Title: Protein levels across the four chambers of the mouse heart [1-125 of 1258]

The free walls of the left and right atria and ventricles were dissected from mouse hearts. Proteins from each chamber were measured by label-free mass spectrometry after high-pH peptide fractionation, giving a chamber-by-chamber view of the cardiac proteome.

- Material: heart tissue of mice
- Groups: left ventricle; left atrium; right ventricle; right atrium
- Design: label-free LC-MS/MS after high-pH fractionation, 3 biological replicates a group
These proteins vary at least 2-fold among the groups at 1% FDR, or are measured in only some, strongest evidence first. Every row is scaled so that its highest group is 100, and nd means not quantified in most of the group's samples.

- Myosin-binding protein H-like (Mybphl): left ventricle = <1, left atrium = 93, right ventricle = <1, right atrium = 100
- Bone morphogenetic protein 10 (Bmp10): left ventricle = <1, left atrium = <1, right ventricle = <1, right atrium = 100
- CCN family member 2 (Ccn2): left ventricle = <1, left atrium = 100, right ventricle = <1, right atrium = 37
- myosin, light polypeptide 4 (Myl4): left ventricle = <1, left atrium = 80, right ventricle = 2, right atrium = 100
- lectin, galactose binding, soluble 3 (Lgals3): left ventricle = <1, left atrium = 57, right ventricle = <1, right atrium = 100
- Peptidyl-glycine alpha-amidating monooxygenase (Pam): left ventricle = 1, left atrium = 100, right ventricle = 1, right atrium = 63
- [Pyruvate dehydrogenase (acetyl-transferring)] kinase isozyme 3, mitochondrial (Pdk3): left ventricle = <1, left atrium = 44, right ventricle = 1, right atrium = 100
- Atrial natriuretic peptide receptor 3 (Npr3): left ventricle = <1, left atrium = 76, right ventricle = <1, right atrium = 100
- oxoglutarate dehydrogenase-like (Ogdhl): left ventricle = 93, left atrium = 3, right ventricle = 100, right atrium = 1
- Fructose-1,6-bisphosphatase isozyme 2 (Fbp2): left ventricle = 68, left atrium = 5, right ventricle = 100, right atrium = <1
- Myosin regulatory light chain 2, ventricular/cardiac muscle isoform (Myl2): left ventricle = 97, left atrium = <1, right ventricle = 100, right atrium = 2
- Prostaglandin-H2 D-isomerase (Ptgds): left ventricle = 100, left atrium = nd, right ventricle = 38, right atrium = 2
- Perilipin-5 (Plin5): left ventricle = 100, left atrium = 5, right ventricle = 87, right atrium = 2
- Aldehyde dehydrogenase, dimeric NADP-preferring (Aldh3a1): left ventricle = <1, left atrium = 100, right ventricle = 2, right atrium = 6
- Dipeptidyl peptidase 4 (Dpp4): left ventricle = 1, left atrium = 49, right ventricle = 15, right atrium = 100
- 5'-AMP-activated protein kinase subunit gamma-2 (Prkag2): left ventricle = nd, left atrium = 69, right ventricle = 2, right atrium = 100
- Voltage-dependent calcium channel subunit alpha-2/delta-2 (Cacna2d2): left ventricle = <1, left atrium = <1, right ventricle = nd, right atrium = 100
- Metallothionein-3 (Mt3): left ventricle = 3, left atrium = 45, right ventricle = 2, right atrium = 100
- Myosin light chain 3 (Myl3): left ventricle = 100, left atrium = 9, right ventricle = 85, right atrium = 5
- transmembrane emp24 protein transport domain containing 7 (Tmed7): left ventricle = 3, left atrium = 74, right ventricle = 40, right atrium = 100
- Natriuretic peptides A (Nppa): left ventricle = 1, left atrium = 100, right ventricle = 4, right atrium = 98
- Homer protein homolog 2 (Homer2): left ventricle = 97, left atrium = 19, right ventricle = 100, right atrium = 3
- Glutathione S-transferase omega-1 (Gsto1): left ventricle = 100, left atrium = 9, right ventricle = 64, right atrium = 7
- cytochrome P450, family 2, subfamily d, polypeptide 22 (Cyp2d22): left ventricle = 5, left atrium = 85, right ventricle = 3, right atrium = 100
- TBC1 domain family member 1 (Tbc1d1): left ventricle = 1, left atrium = 41, right ventricle = 3, right atrium = 100
- Leucine-rich repeat neuronal protein 4 (Lrrn4): left ventricle = nd, left atrium = 72, right ventricle = 3, right atrium = 100
- Carboxypeptidase E (Cpe): left ventricle = 4, left atrium = 100, right ventricle = 10, right atrium = 85
- complement component 1, q subcomponent binding protein (C1qbp): left ventricle = 100, left atrium = 5, right ventricle = 21, right atrium = 3
- Myosin regulatory light chain 2, atrial isoform (Myl7): left ventricle = 1, left atrium = 98, right ventricle = 2, right atrium = 100
- transforming, acidic coiled-coil containing protein 2 (Tacc2): left ventricle = 100, left atrium = 22, right ventricle = 74, right atrium = 8
- START domain-containing protein 10 (Stard10): left ventricle = 1, left atrium = 100, right ventricle = 3, right atrium = 99
- N-lysine methyltransferase SMYD2 (Smyd2): left ventricle = 66, left atrium = 3, right ventricle = 100, right atrium = 4
- Protein NDNF (Ndnf): left ventricle = 2, left atrium = 100, right ventricle = 3, right atrium = 12
- Podocan (Podn): left ventricle = nd, left atrium = 100, right ventricle = 1, right atrium = 94
- Synaptopodin 2-like protein (Synpo2l): left ventricle = 2, left atrium = 67, right ventricle = 5, right atrium = 100
- G protein-activated inward rectifier potassium channel 1 (Kcnj3): left ventricle = nd, left atrium = 86, right ventricle = 4, right atrium = 100
- Myosin light chain 1/3, skeletal muscle isoform (Myl1): left ventricle = 8, left atrium = 99, right ventricle = 7, right atrium = 100
- ABI gene family, member 3 (NESH) binding protein (Abi3bp): left ventricle = 5, left atrium = 100, right ventricle = 16, right atrium = 78
- Guanine nucleotide-binding protein G(o) subunit alpha (Gnao1): left ventricle = 8, left atrium = 47, right ventricle = 8, right atrium = 100
- Guanine nucleotide-binding protein G(I)/G(S)/G(O) subunit gamma-2 (Gng2): left ventricle = nd, left atrium = 64, right ventricle = 4, right atrium = 100
- Serine/threonine-protein kinase SBK2 (Sbk2): left ventricle = 7, left atrium = 100, right ventricle = 13, right atrium = 89
- D-beta-hydroxybutyrate dehydrogenase, mitochondrial (Bdh1): left ventricle = 100, left atrium = 11, right ventricle = 45, right atrium = 5
- collagen, type XIV, alpha 1 (Col14a1): left ventricle = 8, left atrium = 76, right ventricle = 10, right atrium = 100
- protein interacting with C kinase 1 (Pick1): left ventricle = 6, left atrium = 100, right ventricle = 8, right atrium = 53
- Amine oxidase [flavin-containing] A (Maoa): left ventricle = 8, left atrium = 83, right ventricle = 28, right atrium = 100
- Alanine aminotransferase 1 (Gpt): left ventricle = 80, left atrium = 11, right ventricle = 100, right atrium = 8
- Delta-1-pyrroline-5-carboxylate synthase (Aldh18a1): left ventricle = 11, left atrium = 96, right ventricle = 3, right atrium = 100
- Sarcoplasmic/endoplasmic reticulum calcium ATPase 1 (Atp2a1): left ventricle = 10, left atrium = 100, right ventricle = 5, right atrium = 20
- Eukaryotic translation initiation factor 3 subunit M (Eif3m): left ventricle = 6, left atrium = 100, right ventricle = 69, right atrium = 88
- Large ribosomal subunit protein uL3-like (Rpl3l): left ventricle = 100, left atrium = 12, right ventricle = 92, right atrium = 14
- Guanine nucleotide-binding protein subunit beta-5 (Gnb5): left ventricle = 10, left atrium = 46, right ventricle = 16, right atrium = 100
- Perilipin-2 (Plin2): left ventricle = 100, left atrium = 20, right ventricle = 91, right atrium = 10
- periplakin (Ppl): left ventricle = 3, left atrium = 100, right ventricle = 16, right atrium = 71
- Dehydrogenase/reductase SDR family member 4 (Dhrs4): left ventricle = 100, left atrium = 18, right ventricle = 87, right atrium = 14
- Aldehyde dehydrogenase X, mitochondrial (Aldh1b1): left ventricle = 17, left atrium = 81, right ventricle = 13, right atrium = 100
- Rab GTPase-activating protein 1-like (Rabgap1l): left ventricle = 11, left atrium = 100, right ventricle = 20, right atrium = 77
- 4-aminobutyrate aminotransferase, mitochondrial (Abat): left ventricle = 12, left atrium = 87, right ventricle = 13, right atrium = 100
- Collagen alpha-6(VI) chain (Col6a6): left ventricle = 9, left atrium = 58, right ventricle = 25, right atrium = 100
- Fructose-bisphosphate aldolase B (Aldob): left ventricle = 27, left atrium = 28, right ventricle = 100, right atrium = 3
- Calcium-binding protein 39-like (Cab39l): left ventricle = 5, left atrium = 71, right ventricle = 12, right atrium = 100
- Protein Noxp20 (Fam114a1): left ventricle = 12, left atrium = 100, right ventricle = 5, right atrium = 98
- Microtubule-associated protein tau (Mapt): left ventricle = 100, left atrium = 17, right ventricle = 93, right atrium = 17
- Creatine kinase S-type, mitochondrial (Ckmt2): left ventricle = 100, left atrium = 30, right ventricle = 93, right atrium = 18
- Prostamide/prostaglandin F synthase (Prxl2b): left ventricle = 100, left atrium = 13, right ventricle = 81, right atrium = 19
- EF hand domain containing 2 (Efhd2): left ventricle = 11, left atrium = 79, right ventricle = 20, right atrium = 100
- Glycolipid transfer protein (Gltp): left ventricle = 7, left atrium = 100, right ventricle = 8, right atrium = 85
- Superoxide dismutase [Mn], mitochondrial (Sod2): left ventricle = 100, left atrium = 20, right ventricle = 93, right atrium = 16
- Putative mitochondrial transporter UCP3 (Ucp3): left ventricle = 67, left atrium = 17, right ventricle = 100, right atrium = 9
- Neuronal membrane glycoprotein M6-a (Gpm6a): left ventricle = nd, left atrium = 100, right ventricle = 5, right atrium = 34
- phytanoyl-CoA dioxygenase domain containing 1 (Phyhd1): left ventricle = 80, left atrium = 11, right ventricle = 100, right atrium = 9
- Retinal dehydrogenase 2 (Aldh1a2): left ventricle = 5, left atrium = 100, right ventricle = 7, right atrium = 68
- Protein CEBPZOS (Cebpzos): left ventricle = 54, left atrium = 18, right ventricle = 100, right atrium = 12
- Caveolae-associated protein 4 (Cavin4): left ventricle = 100, left atrium = 20, right ventricle = 92, right atrium = 15
- Serine hydroxymethyltransferase, cytosolic (Shmt1): left ventricle = 100, left atrium = 5, right ventricle = 37, right atrium = 9
- Parvalbumin alpha (Pvalb): left ventricle = 7, left atrium = 19, right ventricle = 10, right atrium = 100
- Carnitine O-palmitoyltransferase 2, mitochondrial (Cpt2): left ventricle = 93, left atrium = 25, right ventricle = 100, right atrium = 21
- Medium-chain acyl-CoA ligase ACSF2, mitochondrial (Acsf2): left ventricle = 100, left atrium = 19, right ventricle = 68, right atrium = 21
- Enoyl-CoA delta isomerase 2 (Eci2): left ventricle = 77, left atrium = 20, right ventricle = 100, right atrium = 19
- ATP-binding cassette sub-family C member 9 (Abcc9): left ventricle = 100, left atrium = 25, right ventricle = 81, right atrium = 6
- Myotilin (Myot): left ventricle = 72, left atrium = 5, right ventricle = 100, right atrium = 6
- actin-binding LIM protein 2 (Ablim2): left ventricle = 6, left atrium = 63, right ventricle = 11, right atrium = 100
- Mitochondrial import inner membrane translocase subunit Tim8 A (Timm8a1): left ventricle = 100, left atrium = 17, right ventricle = 71, right atrium = 12
- regulator of G-protein signaling 6 (Rgs6): left ventricle = 13, left atrium = 29, right ventricle = 17, right atrium = 100
- plasmalemma vesicle associated protein (Plvap): left ventricle = nd, left atrium = 100, right ventricle = 7, right atrium = 99
- Hydroxyacid-oxoacid transhydrogenase, mitochondrial (Adhfe1): left ventricle = 100, left atrium = 29, right ventricle = 96, right atrium = 21
- Ribosomal protein S6 kinase alpha-5 (Rps6ka5): left ventricle = 9, left atrium = 62, right ventricle = 20, right atrium = 100
- Acyl-coenzyme A thioesterase 2, mitochondrial (Acot2): left ventricle = 84, left atrium = 25, right ventricle = 100, right atrium = 22
- LIM and cysteine-rich domains protein 1 (Lmcd1): left ventricle = 100, left atrium = 29, right ventricle = 100, right atrium = 19
- Transmembrane protein 43 (Tmem43): left ventricle = 7, left atrium = 100, right ventricle = 24, right atrium = 96
- Trifunctional enzyme subunit alpha, mitochondrial (Hadha): left ventricle = 89, left atrium = 25, right ventricle = 100, right atrium = 23
- PH and SEC7 domain-containing protein 3 (Psd3): left ventricle = 10, left atrium = 72, right ventricle = 24, right atrium = 100
- Aminopeptidase N (Anpep): left ventricle = 21, left atrium = 90, right ventricle = 26, right atrium = 100
- Delta(3,5)-Delta(2,4)-dienoyl-CoA isomerase, mitochondrial (Ech1): left ventricle = 100, left atrium = 20, right ventricle = 87, right atrium = 21
- Lysosomal cobalamin transporter ABCD4 (Abcd4): left ventricle = nd, left atrium = 100, right ventricle = 8, right atrium = 52
- enoyl-Coenzyme A delta isomerase 1 (Eci1): left ventricle = 92, left atrium = 27, right ventricle = 100, right atrium = 24
- Brain acid soluble protein 1 (Basp1): left ventricle = 11, left atrium = 82, right ventricle = 13, right atrium = 100
- Peptidyl-prolyl cis-trans isomerase FKBP7 (Fkbp7): left ventricle = 23, left atrium = 100, right ventricle = 9, right atrium = 100
- Prostacyclin synthase (Ptgis): left ventricle = 14, left atrium = 100, right ventricle = 28, right atrium = 78
- Acyl-coenzyme A thioesterase 1 (Acot1): left ventricle = 60, left atrium = 18, right ventricle = 100, right atrium = 15
- Hydroxyacyl-coenzyme A dehydrogenase, mitochondrial (Hadh): left ventricle = 100, left atrium = 20, right ventricle = 86, right atrium = 20
- Transgelin (Tagln): left ventricle = 100, left atrium = 16, right ventricle = 73, right atrium = 29
- Angiopoietin-related protein 2 (Angptl2): left ventricle = 15, left atrium = 43, right ventricle = 12, right atrium = 100
- Acyl carrier protein, mitochondrial (Ndufab1): left ventricle = 62, left atrium = 19, right ventricle = 100, right atrium = 23
- Transcription factor A, mitochondrial (Tfam): left ventricle = 100, left atrium = 14, right ventricle = 72, right atrium = 14
- Sodium channel protein type 7 subunit alpha (Scn7a): left ventricle = 7, left atrium = 65, right ventricle = 46, right atrium = 100
- Serine beta-lactamase-like protein LACTB, mitochondrial (Lactb): left ventricle = 100, left atrium = 18, right ventricle = 73, right atrium = 20
- UTP--glucose-1-phosphate uridylyltransferase (Ugp2): left ventricle = 100, left atrium = 26, right ventricle = 68, right atrium = 21
- Ephrin type-A receptor 4 (Epha4): left ventricle = 21, left atrium = 100, right ventricle = 14, right atrium = 97
- Trifunctional enzyme subunit beta, mitochondrial (Hadhb): left ventricle = 93, left atrium = 29, right ventricle = 100, right atrium = 24
- adaptor protein complex AP-1, gamma 1 subunit (Ap1g1): left ventricle = 8, left atrium = 92, right ventricle = 57, right atrium = 100
- CDGSH iron-sulfur domain-containing protein 3, mitochondrial (Cisd3): left ventricle = 100, left atrium = 20, right ventricle = 99, right atrium = 20
- Syntaxin-binding protein 2 (Stxbp2): left ventricle = 12, left atrium = 31, right ventricle = 15, right atrium = 100
- carboxylesterase 2G (Ces2g): left ventricle = 12, left atrium = 91, right ventricle = 19, right atrium = 100
- Prostaglandin F2 receptor negative regulator (Ptgfrn): left ventricle = 18, left atrium = 100, right ventricle = 29, right atrium = 80
- Prostaglandin G/H synthase 1 (Ptgs1): left ventricle = 9, left atrium = 44, right ventricle = 11, right atrium = 100
- NAD-dependent protein deacylase sirtuin-5, mitochondrial (Sirt5): left ventricle = 100, left atrium = 28, right ventricle = 84, right atrium = 25
- Perilipin-3 (Plin3): left ventricle = 100, left atrium = 25, right ventricle = 73, right atrium = 20
- Melanoma-associated antigen D1 (Maged1): left ventricle = 16, left atrium = 100, right ventricle = 24, right atrium = 84
- Ubiquinone biosynthesis monooxygenase COQ6, mitochondrial (Coq6): left ventricle = 100, left atrium = 26, right ventricle = 100, right atrium = 26
- 26S proteasome non-ATPase regulatory subunit 12 (Psmd12): left ventricle = 20, left atrium = 100, right ventricle = 90, right atrium = 90
- Peroxisomal bifunctional enzyme (Ehhadh): left ventricle = 100, left atrium = 16, right ventricle = 86, right atrium = 16
- AU RNA binding protein/enoyl-coenzyme A hydratase (Auh): left ventricle = 100, left atrium = 26, right ventricle = 97, right atrium = 23
- Large ribosomal subunit protein mL51 (Mrpl51): left ventricle = 100, left atrium = 18, right ventricle = 76, right atrium = 17
- Hexokinase-2 (Hk2): left ventricle = 69, left atrium = 34, right ventricle = 100, right atrium = 24
- Succinate--CoA ligase [ADP/GDP-forming] subunit alpha, mitochondrial (Suclg1): left ventricle = 73, left atrium = 21, right ventricle = 100, right atrium = 22

Bone morphogenetic protein 10, a known right-atrial factor, is detected essentially only in the right atrium. Myosin-binding protein H-like, natriuretic peptide A, its clearance receptor Npr3, and the atrial light chains Myl4 and Myl7 are strongly atrial, whereas Myl2 and Myl3 mark both ventricles. Mitochondrial and peroxisomal proteins tend to be higher in the ventricles, fitting their greater oxidative workload.